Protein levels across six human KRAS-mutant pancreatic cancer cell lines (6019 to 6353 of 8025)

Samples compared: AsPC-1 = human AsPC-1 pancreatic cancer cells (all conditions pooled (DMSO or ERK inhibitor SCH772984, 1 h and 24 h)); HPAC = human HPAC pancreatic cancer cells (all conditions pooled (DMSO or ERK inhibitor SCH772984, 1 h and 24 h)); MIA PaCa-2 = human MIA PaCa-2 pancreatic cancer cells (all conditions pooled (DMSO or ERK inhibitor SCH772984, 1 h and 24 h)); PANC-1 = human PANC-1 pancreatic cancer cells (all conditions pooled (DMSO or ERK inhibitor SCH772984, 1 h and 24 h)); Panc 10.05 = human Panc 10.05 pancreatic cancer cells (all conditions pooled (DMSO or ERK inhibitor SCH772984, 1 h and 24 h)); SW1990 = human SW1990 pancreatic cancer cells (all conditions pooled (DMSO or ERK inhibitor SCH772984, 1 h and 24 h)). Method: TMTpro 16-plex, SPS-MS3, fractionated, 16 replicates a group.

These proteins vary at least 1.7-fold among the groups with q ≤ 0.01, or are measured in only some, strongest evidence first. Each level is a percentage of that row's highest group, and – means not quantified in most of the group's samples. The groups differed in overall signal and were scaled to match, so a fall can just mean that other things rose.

| Gene name | Accession | AsPC-1 | HPAC | MIA PaCa-2 | PANC-1 | Panc 10.05 | SW1990 |
| --- | --- | --- | --- | --- | --- | --- | --- |
| TWF1 | Q12792 | 100 | 85 | 42 | 46 | 46 | 31 |
| TADA2B | Q86TJ2 | 49 | – | 30 | 100 | – | – |
| SUN2 | Q9UH99 | 87 | 100 | 31 | 47 | 75 | 89 |
| MRPL39 | Q9NYK5 | 100 | 59 | 84 | 99 | 31 | 51 |
| C3orf38 | Q5JPI3 | 47 | 100 | 68 | 31 | 69 | 75 |
| MIX23 | Q4VC31 | 68 | 31 | 42 | 39 | 100 | 48 |
| MCEE | Q96PE7 | 62 | 74 | 36 | 31 | 100 | 61 |
| IFT172 | Q9UG01 | 42 | – | 31 | – | 34 | 100 |
| ELP1 | O95163 | 44 | 42 | 100 | 44 | 50 | 31 |
| QARS1 | P47897 | 81 | 100 | 53 | 64 | 31 | 89 |
| PALS2 | Q9NZW5 | 58 | 31 | 76 | 57 | 100 | 75 |
| PIK3C2A | O00443 | 62 | 31 | 80 | 69 | 100 | 43 |
| LMAN1 | P49257 | 32 | 100 | 80 | 38 | 51 | 31 |
| GCC2 | Q8IWJ2 | 100 | 90 | 67 | 31 | 54 | 84 |
| WDR5 | P61964 | 31 | 50 | 92 | 61 | 100 | 83 |
| ANAPC1 | Q9H1A4 | 64 | 62 | 100 | 93 | 97 | 32 |
| CC2D1A | Q6P1N0 | 32 | 67 | 83 | 85 | 100 | 68 |
| CLASP1 | Q7Z460 | 64 | 48 | 100 | 87 | 32 | 49 |
| RPL21 | P46778 | 55 | 32 | 100 | 71 | 41 | 56 |
| DIP2B | Q9P265 | 100 | 61 | 42 | 52 | 65 | 32 |
| ARHGEF17 | Q96PE2 | – | 100 | – | 32 | 68 | 72 |
| RPL36A | P83881 | 100 | 32 | 33 | 60 | 84 | 37 |
| ALG9 | Q9H6U8 | 87 | 49 | 32 | 80 | 100 | 88 |
| NUP35 | Q8NFH5 | 33 | 50 | 44 | 47 | 100 | 32 |
| ODR4 | Q5SWX8 | 70 | 50 | 100 | 32 | 95 | 87 |
| LMBR1 | Q8WVP7 | 40 | 29 | – | – | 41 | 100 |
| FBXL19 | Q6PCT2 | 91 | – | 100 | – | 75 | 32 |
| GORASP2 | Q9H8Y8 | 100 | 95 | 40 | 51 | 70 | 32 |
| GOLGA5 | Q8TBA6 | 74 | 48 | 51 | 32 | 39 | 100 |
| RPS15 | P62841 | 32 | 56 | 58 | 75 | 100 | 45 |
| USP19 | O94966 | 87 | 77 | 80 | 100 | 42 | 32 |
| BLMH | Q13867 | 63 | 32 | 36 | 36 | – | 100 |
| HERPUD2 | Q9BSE4 | 32 | 76 | – | 41 | 100 | – |
| RPL14 | P50914 | 100 | 46 | 32 | 46 | 70 | 38 |
| CRIM1 | Q9NZV1 | 32 | 50 | 39 | 57 | 85 | 100 |
| TXNRD1 | Q16881 | 100 | 34 | 33 | 32 | 68 | 69 |
| ABCB7 | O75027 | 89 | 32 | 70 | 100 | 83 | 53 |
| EIF1 | P41567 | 32 | 86 | 65 | 35 | 64 | 100 |
| MKLN1 | Q9UL63 | 33 | 32 | 100 | 99 | 39 | 32 |
| SET | Q01105 | 32 | 83 | 75 | 35 | 100 | 32 |
| NUMB | P49757 | 74 | 54 | 62 | 45 | 100 | 32 |
| DENND10/DENND10P1 | Q8TCE6 | 83 | 44 | 85 | 77 | 32 | 100 |
| SEPTIN2 | Q15019 | 53 | 43 | 32 | 68 | 51 | 100 |
| GOLIM4 | O00461 | 100 | 42 | 48 | 70 | 32 | 79 |
| SLC16A5 | O15375 | 35 | 100 | – | – | – | 20 |
| NR2F1 | P10589 | 98 | 82 | 100 | 32 | 72 | 55 |
| KGD4 | P82909 | 32 | 68 | 56 | 100 | 40 | 100 |
| MTARC2 | Q969Z3 | 84 | 52 | 100 | 32 | 37 | 57 |
| ZNFX1 | Q9P2E3 | 32 | 82 | 42 | 42 | 60 | 100 |
| MAP7 | Q14244 | 64 | 100 | – | 50 | 99 | 32 |
| RBM12 | Q9NTZ6 | 100 | 55 | 84 | 32 | 67 | 53 |
| RABL6 | Q3YEC7 | 67 | 35 | 61 | 32 | 100 | 45 |
| LMAN2 | Q12907 | 100 | 66 | 32 | 59 | 57 | 89 |
| MED20 | Q9H944 | 69 | 52 | 51 | 100 | 34 | 32 |
| SLC30A6 | Q6NXT4 | 46 | 59 | 51 | 100 | 48 | 32 |
| TBC1D5 | Q92609 | 92 | 38 | 100 | 52 | 60 | 32 |
| PSMD5 | Q16401 | 59 | 53 | 52 | 32 | 100 | 47 |
| NUP62 | P37198 | 32 | 100 | 54 | 36 | 96 | 56 |
| ABTB1 | Q969K4 | 100 | 20 | – | – | – | – |
| COTL1 | Q14019 | 72 | 81 | 32 | 50 | 64 | 100 |
| RPUSD2 | Q8IZ73 | 43 | 32 | 100 | 58 | 44 | 67 |
| AKAP8L | Q9ULX6 | 32 | 52 | 100 | 99 | 56 | 86 |
| NMT1 | P30419 | 83 | 68 | 59 | 32 | 100 | 94 |
| CARS1 | P49589 | 43 | 42 | 32 | 100 | 35 | 32 |
| TXNDC5 | Q8NBS9 | 34 | 35 | 100 | 46 | 34 | 32 |
| RAB5A | P20339 | 93 | 76 | 45 | 32 | 69 | 100 |
| GPD2 | P43304 | 87 | 100 | 42 | 32 | 90 | 75 |
| USE1 | Q9NZ43 | 77 | 32 | 35 | 72 | 45 | 100 |
| MPI | P34949 | 40 | 34 | 67 | 100 | 95 | 32 |
| CD74 | P04233 | – | – | – | – | 19 | 100 |
| PPM1B | O75688 | 39 | 72 | 42 | 100 | 61 | 32 |
| NBN | O60934 | 66 | 42 | 32 | 82 | 67 | 100 |
| HYI | Q5T013 | 32 | 55 | 62 | 40 | 100 | 48 |
| RPL10 | P27635 | 100 | 36 | 37 | 33 | 44 | 32 |
| UTP18 | Q9Y5J1 | 43 | 32 | 100 | 50 | 52 | 34 |
| ECH1 | Q13011 | 41 | 54 | 38 | 100 | 32 | 50 |
| TCF12 | Q99081 | 34 | 78 | 59 | 32 | 74 | 100 |
| STAM2 | O75886 | 62 | 68 | 32 | 64 | 58 | 100 |
| ZMAT2 | Q96NC0 | 37 | 32 | 100 | 50 | 38 | 63 |
| PHB2 | Q99623 | 41 | 100 | 90 | 32 | 72 | 51 |
| RBM42 | Q9BTD8 | 32 | 100 | 66 | 66 | 32 | 63 |
| AFTPH | Q6ULP2 | 100 | 83 | 32 | 39 | 76 | 62 |
| GTF3C5 | Q9Y5Q8 | 35 | 44 | 100 | 56 | 32 | 37 |
| MRPS2 | Q9Y399 | 52 | 32 | 79 | 89 | 100 | 71 |
| PAXBP1 | Q9Y5B6 | 64 | 51 | 100 | 32 | 40 | 73 |
| BCAP31 | P51572 | 50 | 32 | 40 | 40 | 38 | 100 |
| MADD | Q8WXG6 | 100 | 56 | 69 | 32 | 92 | 46 |
| CDK17 | Q00537 | 100 | 32 | 51 | 51 | 99 | 58 |
| CYRIB | Q9NUQ9 | 100 | 68 | 32 | 64 | 73 | 58 |
| GLUD1/GLUD2 | P00367 | 90 | 72 | 44 | 70 | 32 | 100 |
| BUD13 | Q9BRD0 | 36 | 47 | 39 | 100 | 32 | 47 |
| PRAME | P78395 | – | – | – | 27 | 100 | – |
| OTUB1 | Q96FW1 | 85 | 50 | 32 | 43 | 100 | 91 |
| CSRP1 | P21291 | 100 | 32 | 34 | 96 | 32 | 57 |
| DOLPP1 | Q86YN1 | 86 | 88 | 38 | 100 | 32 | – |
| GEN1 | Q17RS7 | 36 | – | – | 100 | 31 | 88 |
| SACM1L | Q9NTJ5 | 100 | 80 | 32 | 82 | 49 | 72 |
| MRE11 | P49959 | 63 | 32 | 43 | 100 | 79 | 40 |
| AHNAK | Q09666 | 80 | 55 | 32 | 72 | 71 | 100 |
| HDAC3 | O15379 | 70 | 38 | 43 | 32 | 61 | 100 |
| TOMM34 | Q15785 | 100 | 63 | 98 | 32 | 83 | 100 |
| PRKRA | O75569 | 41 | 82 | 35 | 36 | 32 | 100 |
| TMED1 | Q13445 | 32 | 74 | 43 | 56 | 79 | 100 |
| HM13 | Q8TCT9 | 45 | 33 | 50 | 32 | 40 | 100 |
| INTS13 | Q9NVM9 | 38 | 32 | 41 | 40 | 100 | 44 |
| UFM1 | P61960 | 41 | 32 | 42 | 61 | 42 | 100 |
| DIAPH1 | O60610 | 65 | 74 | 38 | 32 | 100 | 87 |
| SGTB | Q96EQ0 | 56 | 63 | 94 | 32 | 100 | 63 |
| VAMP3 | Q15836 | 100 | 57 | 40 | 32 | 40 | 90 |
| CHTF8 | P0CG13 | 46 | 100 | 79 | 42 | – | 32 |
| SHROOM1 | Q2M3G4 | 100 | – | – | – | 76 | 22 |
| SEC11A | P67812 | 61 | 47 | 46 | 32 | 44 | 100 |
| BRAF | P15056 | 58 | 90 | 93 | 32 | 99 | 100 |
| THG1L | Q9NWX6 | 100 | 48 | 54 | 38 | 32 | 77 |
| SRCAP | Q6ZRS2 | 69 | 46 | 100 | 70 | 47 | 32 |
| AFG3L2 | Q9Y4W6 | 71 | 84 | 73 | 53 | 100 | 32 |
| STX7 | O15400 | 100 | 88 | 32 | 88 | 75 | 42 |
| COPB1 | P53618 | 100 | 72 | 32 | 84 | 97 | 96 |
| DDX54 | Q8TDD1 | 68 | 32 | 72 | 50 | 86 | 100 |
| TRIM37 | O94972 | – | – | 100 | 71 | – | 20 |
| UBE2Z | Q9H832 | 32 | 100 | 92 | 92 | 68 | 58 |
| TMED4 | Q7Z7H5 | 100 | 55 | 65 | 32 | 84 | 70 |
| ARMC6 | Q6NXE6 | 32 | 44 | 43 | 50 | 100 | 62 |
| NSDHL | Q15738 | 45 | 48 | 32 | 100 | 70 | 62 |
| COG3 | Q96JB2 | 100 | 97 | 32 | 63 | 77 | 99 |
| CHRAC1 | Q9NRG0 | 52 | 32 | 82 | 81 | 100 | – |
| MESD | Q14696 | 87 | 55 | 32 | 77 | 100 | 88 |
| NDUFS4 | O43181 | 96 | 51 | 32 | 47 | 34 | 100 |
| ARHGEF2 | Q92974 | 98 | 32 | 36 | 55 | 39 | 100 |
| MSTO1 | Q9BUK6 | 79 | 32 | 85 | 100 | 47 | 73 |
| DCAF13 | Q9NV06 | 100 | 62 | 75 | 72 | 40 | 32 |
| GAK | O14976 | 69 | 100 | 33 | 63 | 71 | 38 |
| METTL13 | Q8N6R0 | 63 | 33 | 55 | 100 | 34 | 67 |
| ZNF638 | Q14966 | 38 | 52 | 100 | 41 | 43 | 33 |
| ATG7 | O95352 | 46 | 100 | 37 | 85 | 33 | 47 |
| CORO1C | Q9ULV4 | 48 | 33 | 50 | 56 | 100 | 67 |
| CHERP | Q8IWX8 | 60 | 66 | 45 | 33 | 49 | 100 |
| NOC4L | Q9BVI4 | 63 | 59 | 100 | 43 | 47 | 33 |
| ORC2 | Q13416 | 84 | 53 | 33 | 33 | 100 | 35 |
| MFSD14B | Q5SR56 | 35 | 63 | 100 | – | – | 26 |
| TPST1 | O60507 | – | – | 40 | 100 | – | 33 |
| SOAT1 | P35610 | 33 | 100 | 48 | 85 | 84 | 84 |
| RABGGTB | P53611 | 52 | 51 | 100 | 47 | 75 | 33 |
| ALKBH4 | Q9NXW9 | 47 | 38 | 68 | 100 | 33 | 45 |
| VPS4A | Q9UN37 | 100 | 33 | 55 | 33 | 84 | 69 |
| IFT140 | Q96RY7 | – | – | 100 | 80 | – | 33 |
| NGEF | Q8N5V2 | 100 | 33 | 51 | 99 | – | 41 |
| SON | P18583 | 37 | 41 | 90 | 33 | 47 | 100 |
| VPS72 | Q15906 | 80 | 57 | 100 | 60 | 84 | 33 |
| SPTAN1 | Q13813 | 100 | 83 | 33 | 50 | 81 | 91 |
| FAM98A | Q8NCA5 | 33 | 100 | 86 | 98 | 90 | 76 |
| MGME1 | Q9BQP7 | 100 | 52 | 42 | 35 | 66 | 33 |
| BCL2L13 | Q9BXK5 | 47 | 87 | 100 | 93 | 33 | 39 |
| CYB5R2 | Q6BCY4 | 50 | 33 | – | 100 | – | 51 |
| CLEC2B | Q92478 | 14 | – | 100 | – | – | – |
| RACGAP1 | Q9H0H5 | 33 | 69 | 29 | 53 | 100 | 44 |
| TKFC | Q3LXA3 | 100 | 65 | 33 | 54 | 83 | 33 |
| HARS2 | P49590 | 69 | 66 | 55 | 100 | 45 | 33 |
| PDE8A | O60658 | – | 44 | 100 | – | 26 | – |
| NCL | P19338 | 33 | 42 | 100 | 49 | 69 | 78 |
| U2AF2 | P26368 | 45 | 100 | 95 | 43 | 33 | 90 |
| ZHX2 | Q9Y6X8 | 33 | 100 | – | – | 82 | 42 |
| PFDN5 | Q99471 | 59 | 58 | 33 | 100 | 68 | 41 |
| A2ML1 | A8K2U0 | – | 54 | – | – | 100 | 25 |
| HRAS | P01112 | 42 | 100 | 47 | 84 | 33 | 97 |
| ANP32A | P39687 | 65 | 33 | 39 | 49 | 63 | 100 |
| NAA35 | Q5VZE5 | 36 | 33 | 61 | 65 | 80 | 100 |
| CACYBP | Q9HB71 | 90 | 33 | 100 | 54 | 51 | 79 |
| COMMD4 | Q9H0A8 | 100 | 67 | 33 | 75 | 83 | 33 |
| MEMO1 | Q9Y316 | 58 | 100 | 37 | 33 | 36 | 39 |
| TUBGCP2 | Q9BSJ2 | 50 | 33 | 50 | 36 | 100 | 43 |
| GTF3C3 | Q9Y5Q9 | 33 | 53 | 100 | 52 | 44 | 60 |
| POLR1C | O15160 | 59 | 66 | 33 | 87 | 66 | 100 |
| CCNH | P51946 | 89 | 33 | 56 | 51 | 100 | 62 |
| TACC3 | Q9Y6A5 | 35 | 100 | 27 | 58 | 33 | 36 |
| GSR | P00390 | 100 | 81 | 53 | 34 | 59 | 33 |
| IMPA1 | P29218 | 60 | 55 | 33 | 100 | 84 | 67 |
| FAH | P16930 | 100 | 33 | 40 | 50 | 45 | 42 |
| IFT27 | Q9BW83 | 33 | 50 | 35 | 67 | 100 | 63 |
| COPZ1 | P61923 | 59 | 38 | 33 | 100 | 75 | 75 |
| MICAL3 | Q7RTP6 | 45 | 56 | 100 | 35 | 33 | 34 |
| EPS15L1 | Q9UBC2 | 33 | 42 | 89 | 100 | 90 | 99 |
| STRAP | Q9Y3F4 | 38 | 48 | 56 | 33 | 47 | 100 |
| UGP2 | Q16851 | 70 | 85 | 33 | 100 | 58 | 47 |
| CUSTOS | Q96C57 | 60 | 33 | 100 | 67 | 36 | 41 |
| SLAIN2 | Q9P270 | 73 | 100 | 33 | 55 | 42 | 41 |
| GLB1L2 | Q8IW92 | 100 | 58 | 25 | – | – | – |
| CELF1 | Q92879 | 74 | 68 | 33 | 90 | 100 | 85 |
| SNRPA | P09012 | 35 | 61 | 80 | 33 | 54 | 100 |
| CAB39 | Q9Y376 | 75 | 66 | 33 | 53 | 100 | 80 |
| ATP2C1 | P98194 | 43 | 100 | 36 | 63 | 36 | 33 |
| NUCKS1 | Q9H1E3 | 17 | 100 | 53 | 69 | 74 | 43 |
| ACP1 | P24666 | 73 | 60 | 33 | 41 | 100 | 39 |
| ACO2 | Q99798 | 52 | 100 | 75 | 54 | 33 | 49 |
| LEMD2 | Q8NC56 | 67 | 82 | 33 | 100 | 87 | 86 |
| RPS14 | P62263 | 43 | 75 | 98 | 33 | 100 | 79 |
| PLEKHA7 | Q6IQ23 | 100 | 71 | – | 33 | 57 | 48 |
| VEZF1 | Q14119 | 33 | 74 | 100 | 74 | 59 | 35 |
| ENO1 | P06733 | 33 | 66 | 50 | 100 | 56 | 42 |
| SEPHS2 | Q99611 | 92 | 40 | 71 | 100 | 33 | 59 |
| THRAP3 | Q9Y2W1 | 59 | 54 | 52 | 100 | 33 | 53 |
| SAP30BP | Q9UHR5 | 47 | 100 | 85 | 33 | 41 | 56 |
| ILK | Q13418 | 100 | 33 | 35 | 91 | 58 | 64 |
| TOM1L1 | O75674 | 95 | 37 | 41 | 100 | 76 | 33 |
| RAB6A | P20340 | 96 | 45 | 33 | 76 | 100 | 50 |
| VDAC2 | P45880 | 100 | 65 | 33 | 69 | 73 | 53 |
| TM4SF4 | P48230 | 57 | 33 | 80 | 100 | – | – |
| PSMB1 | P20618 | 61 | 100 | 41 | 58 | 80 | 33 |
| AKT1S1 | Q96B36 | 44 | 48 | 100 | 53 | 33 | 52 |
| WASL | O00401 | 74 | 90 | 33 | 54 | 100 | 80 |
| RELA | Q04206 | 55 | 55 | 33 | 39 | 40 | 100 |
| MRPL42 | Q9Y6G3 | 99 | 41 | 75 | 95 | 33 | 100 |
| GNPNAT1 | Q96EK6 | 33 | 46 | 51 | 47 | 90 | 100 |
| NFKB1 | P19838 | 70 | 98 | 55 | 33 | 41 | 100 |
| PFKP | Q01813 | 66 | 41 | 33 | 51 | 50 | 100 |
| TMTC3 | Q6ZXV5 | 55 | 100 | 45 | 71 | 90 | 33 |
| DEK | P35659 | 75 | 47 | 46 | 33 | 98 | 100 |
| PRTFDC1 | Q9NRG1 | 87 | 98 | 33 | – | 70 | 100 |
| GGH | Q92820 | 38 | 59 | 100 | 55 | 74 | 33 |
| PSMD3 | O43242 | 45 | 62 | 66 | 33 | 48 | 100 |
| CCDC82 | Q8N4S0 | 30 | – | – | – | – | 100 |
| CNOT9 | Q92600 | 50 | 100 | 38 | 65 | 69 | 33 |
| MCM4 | P33991 | 33 | 73 | 56 | 37 | 100 | 71 |
| POLDIP2 | Q9Y2S7 | 55 | 41 | 62 | 60 | 100 | 33 |
| NSUN2 | Q08J23 | 35 | 100 | 38 | 49 | 33 | 33 |
| BAIAP2 | Q9UQB8 | 43 | 46 | 33 | 83 | 63 | 100 |
| GTF2H4 | Q92759 | 36 | 42 | 100 | 64 | 33 | 83 |
| PPIB | P23284 | 33 | 43 | 44 | 50 | 100 | 81 |
| GEMIN5 | Q8TEQ6 | 44 | 33 | 100 | 42 | 36 | 41 |
| RAB1A | P62820 | 42 | 63 | 44 | 86 | 33 | 100 |
| CNOT11 | Q9UKZ1 | 43 | 90 | 100 | 77 | 52 | 33 |
| TRMT2A | Q8IZ69 | 79 | 100 | 100 | 47 | 33 | 77 |
| KLHL42 | Q9P2K6 | – | – | 95 | 33 | 34 | 100 |
| RTF2 | Q9BY42 | 71 | 59 | 59 | 65 | 33 | 100 |
| TTC7A | Q9ULT0 | 35 | – | 100 | – | 44 | 33 |
| KHDRBS1 | Q07666 | 40 | 57 | 100 | 34 | 43 | 42 |
| NIT2 | Q9NQR4 | 59 | 51 | 34 | 84 | 100 | 80 |
| HTATIP2 | Q9BUP3 | 100 | 74 | 49 | 34 | 51 | 44 |
| TUBA1C | Q9BQE3 | 34 | 37 | 41 | 34 | 100 | 64 |
| PSCA | O43653 | – | 100 | – | – | – | 10 |
| RPS5 | P46782 | 78 | 34 | 76 | 100 | 59 | 63 |
| ECHS1 | P30084 | 87 | 100 | 74 | 70 | 74 | 34 |
| KLHL7 | Q8IXQ5 | 69 | 52 | 68 | 100 | – | 34 |
| EDEM3 | Q9BZQ6 | 98 | 41 | 100 | 74 | 34 | 45 |
| ZC3H14 | Q6PJT7 | 34 | 54 | 100 | 57 | 35 | 90 |
| CNPY2 | Q9Y2B0 | 36 | 100 | 43 | 67 | 70 | 34 |
| MRPL53 | Q96EL3 | 62 | 70 | 88 | 94 | 34 | 100 |
| TIMM9 | Q9Y5J7 | 48 | 43 | 34 | 34 | 34 | 100 |
| NRDC | O43847 | 40 | 58 | 79 | 68 | 100 | 34 |
| NARS1 | O43776 | 42 | 64 | 63 | 47 | 100 | 34 |
| TRMT1 | Q9NXH9 | 34 | 39 | 95 | 100 | 34 | 95 |
| STAG2 | Q8N3U4 | 80 | 56 | 66 | 67 | 100 | 34 |
| LTBP3 | Q9NS15 | – | – | 63 | – | 100 | 32 |
| SESN2 | P58004 | 88 | – | 100 | 19 | – | 45 |
| RBM33 | Q96EV2 | 56 | 94 | 100 | 59 | 61 | 34 |
| DYNC1I2 | Q13409 | 40 | 100 | 43 | 44 | 34 | 56 |
| DNAJA1 | P31689 | 45 | 34 | 100 | 48 | 37 | 40 |
| CSTF2T | Q9H0L4 | 58 | 68 | 70 | 34 | 65 | 100 |
| APOBEC3B | Q9UH17 | 33 | 100 | 65 | 34 | 44 | 50 |
| TECR | Q9NZ01 | 34 | 52 | 92 | 38 | 88 | 100 |
| PSMF1 | Q92530 | 60 | 34 | 35 | 42 | 70 | 100 |
| NEPRO | Q6NW34 | 43 | 61 | 100 | 85 | 34 | 63 |
| MYBBP1A | Q9BQG0 | 34 | 40 | 100 | 51 | 46 | 47 |
| UQCRC1 | P31930 | 100 | 56 | 40 | 34 | 55 | 67 |
| CARMIL2 | Q6F5E8 | 47 | – | 100 | 69 | 40 | 34 |
| RHBDD1 | Q8TEB9 | 100 | 27 | – | – | – | – |
| MAPK14 | Q16539 | 100 | 75 | 69 | 70 | 99 | 34 |
| EMG1 | Q92979 | 37 | 61 | 60 | 34 | 100 | 36 |
| CHURC1 | Q8WUH1 | 43 | 49 | 100 | 47 | 73 | 34 |
| ACLY | P53396 | 58 | 100 | 86 | 34 | 77 | 74 |
| FAM91A1 | Q658Y4 | 34 | 96 | 34 | 100 | 55 | 72 |
| NFS1 | Q9Y697 | 37 | 100 | 51 | 60 | 91 | 34 |
| LRRC59 | Q96AG4 | 49 | 45 | 34 | 100 | 71 | 45 |
| NDUFA5 | Q16718 | 100 | 60 | 61 | 41 | 34 | 67 |
| PGK1 | P00558 | 100 | 69 | 58 | 38 | 37 | 34 |
| MRPL21 | Q7Z2W9 | 98 | 80 | 67 | 100 | 76 | 34 |
| FAM83D | Q9H4H8 | 28 | 28 | 98 | 100 | 44 | 82 |
| POLG | P54098 | 34 | 49 | 100 | 85 | 81 | 73 |
| ZKSCAN8 | Q15776 | – | – | 100 | – | – | 13 |
| KCNK6 | Q9Y257 | 58 | 49 | – | 100 | – | 24 |
| KLHL9/KLHL13 | Q9P2J3 | – | 100 | – | 34 | 39 | 49 |
| ANKRD28 | O15084 | 34 | 78 | 67 | 100 | 40 | 51 |
| EIF4G1 | Q04637 | 34 | 51 | 61 | 100 | 39 | 52 |
| TRUB1 | Q8WWH5 | 52 | 77 | 52 | 81 | 100 | 34 |
| FXN | Q16595 | 96 | 41 | 81 | 88 | 100 | 34 |
| NIF3L1 | Q9GZT8 | 65 | 54 | 70 | 78 | 100 | 34 |
| IPO7 | O95373 | 54 | 69 | 54 | 100 | 90 | 34 |
| YTHDF3 | Q7Z739 | 44 | 34 | 49 | 49 | 100 | 50 |
| PPWD1 | Q96BP3 | 34 | 38 | 66 | 58 | 100 | 55 |
| INTS6 | Q9UL03 | 100 | 43 | 85 | 34 | 98 | 49 |
| SLC5A6 | Q9Y289 | 97 | 34 | 45 | 80 | 100 | 48 |
| PPP2R5E | Q16537 | 34 | 43 | 63 | 43 | 100 | 53 |
| DYNC1LI2 | O43237 | 40 | 34 | 53 | 55 | 38 | 100 |
| CTSL | P07711 | 34 | 93 | 100 | 48 | 56 | 74 |
| UBQLN1 | Q9UMX0 | 34 | 61 | 100 | 91 | 78 | 45 |
| GALNT2 | Q10471 | 66 | 63 | 38 | 72 | 34 | 100 |
| SORD | Q00796 | 39 | 57 | 47 | 34 | 100 | 47 |
| SH3BGRL | O75368 | 56 | 34 | – | 85 | 100 | 41 |
| MLLT11 | Q13015 | – | – | 22 | 100 | – | 37 |
| CSPP1 | Q1MSJ5 | 100 | 34 | 89 | 48 | 46 | 77 |
| PCCB | P05166 | 89 | 64 | 100 | 82 | 34 | 70 |
| FKBP9 | O95302 | 100 | 44 | 37 | 48 | 34 | 47 |
| ARIH1 | Q9Y4X5 | 92 | 58 | 55 | 97 | 100 | 34 |
| LYRM4 | Q9HD34 | 95 | 100 | 83 | 22 | 45 | – |
| ORMDL2 | Q53FV1 | 24 | – | – | – | 100 | – |
| AAK1 | Q2M2I8 | 49 | 73 | 58 | 100 | 54 | 34 |
| CAMSAP2 | Q08AD1 | 47 | 34 | 100 | 73 | 53 | 61 |
| IARS2 | Q9NSE4 | 61 | 61 | 45 | 42 | 100 | 34 |
| CSTF1 | Q05048 | 34 | 50 | 100 | 63 | 55 | 61 |
| NDUFA11 | Q86Y39 | 45 | 62 | 45 | 72 | 100 | 34 |
| SUGT1 | Q9Y2Z0 | 64 | 65 | 34 | 55 | 37 | 100 |
| DIMT1 | Q9UNQ2 | 100 | 44 | 85 | 58 | 43 | 34 |
| RUVBL2 | Q9Y230 | 34 | 64 | 91 | 47 | 47 | 100 |
| STEEP1 | Q9H5V9 | 100 | 35 | 63 | 34 | 54 | 46 |
| SMAD4 | Q13485 | – | – | 100 | 36 | 57 | 34 |
| PPA1 | Q15181 | 47 | 76 | 34 | 55 | 50 | 100 |
| DHX36 | Q9H2U1 | 34 | 100 | 89 | 77 | 69 | 51 |
| NUDT9 | Q9BW91 | 59 | 94 | 100 | 66 | 34 | 57 |
| PYCARD | Q9ULZ3 | 54 | 44 | – | 100 | 35 | 34 |
| SLIT3 | O75094 | 34 | 69 | 58 | 100 | 72 | 59 |
| ERO1A | Q96HE7 | 89 | 87 | 34 | 47 | 100 | 81 |
| MED16 | Q9Y2X0 | 89 | 44 | 100 | 62 | 58 | 34 |
| FAM50A | Q14320 | 34 | 39 | 81 | 100 | 84 | 98 |
| RUFY2 | Q8WXA3 | 38 | 34 | 91 | 62 | 100 | 45 |
| C2orf76 | Q3KRA6 | 25 | 51 | 40 | 100 | 58 | – |
| ABI1 | Q8IZP0 | 39 | 57 | 34 | 58 | 100 | 90 |
| KYAT1 | Q16773 | 80 | 34 | 44 | 65 | 100 | 44 |
| INTS14 | Q96SY0 | 62 | 34 | 100 | 49 | 70 | 36 |
| SHPK | Q9UHJ6 | 100 | 52 | 98 | 35 | 41 | 59 |
| PDK3 | Q15120 | – | 100 | 41 | 29 | – | – |
| ELAVL1 | Q15717 | 59 | 35 | 39 | 77 | 50 | 100 |
| MRPL37 | Q9BZE1 | 46 | 77 | 100 | 35 | 58 | 48 |
| FBXO28 | Q9NVF7 | 48 | 100 | 35 | 59 | 53 | 76 |
| AP2A1 | O95782 | 56 | 81 | 58 | 35 | 49 | 100 |
| ASCC1 | Q8N9N2 | 43 | 62 | 76 | 90 | 35 | 100 |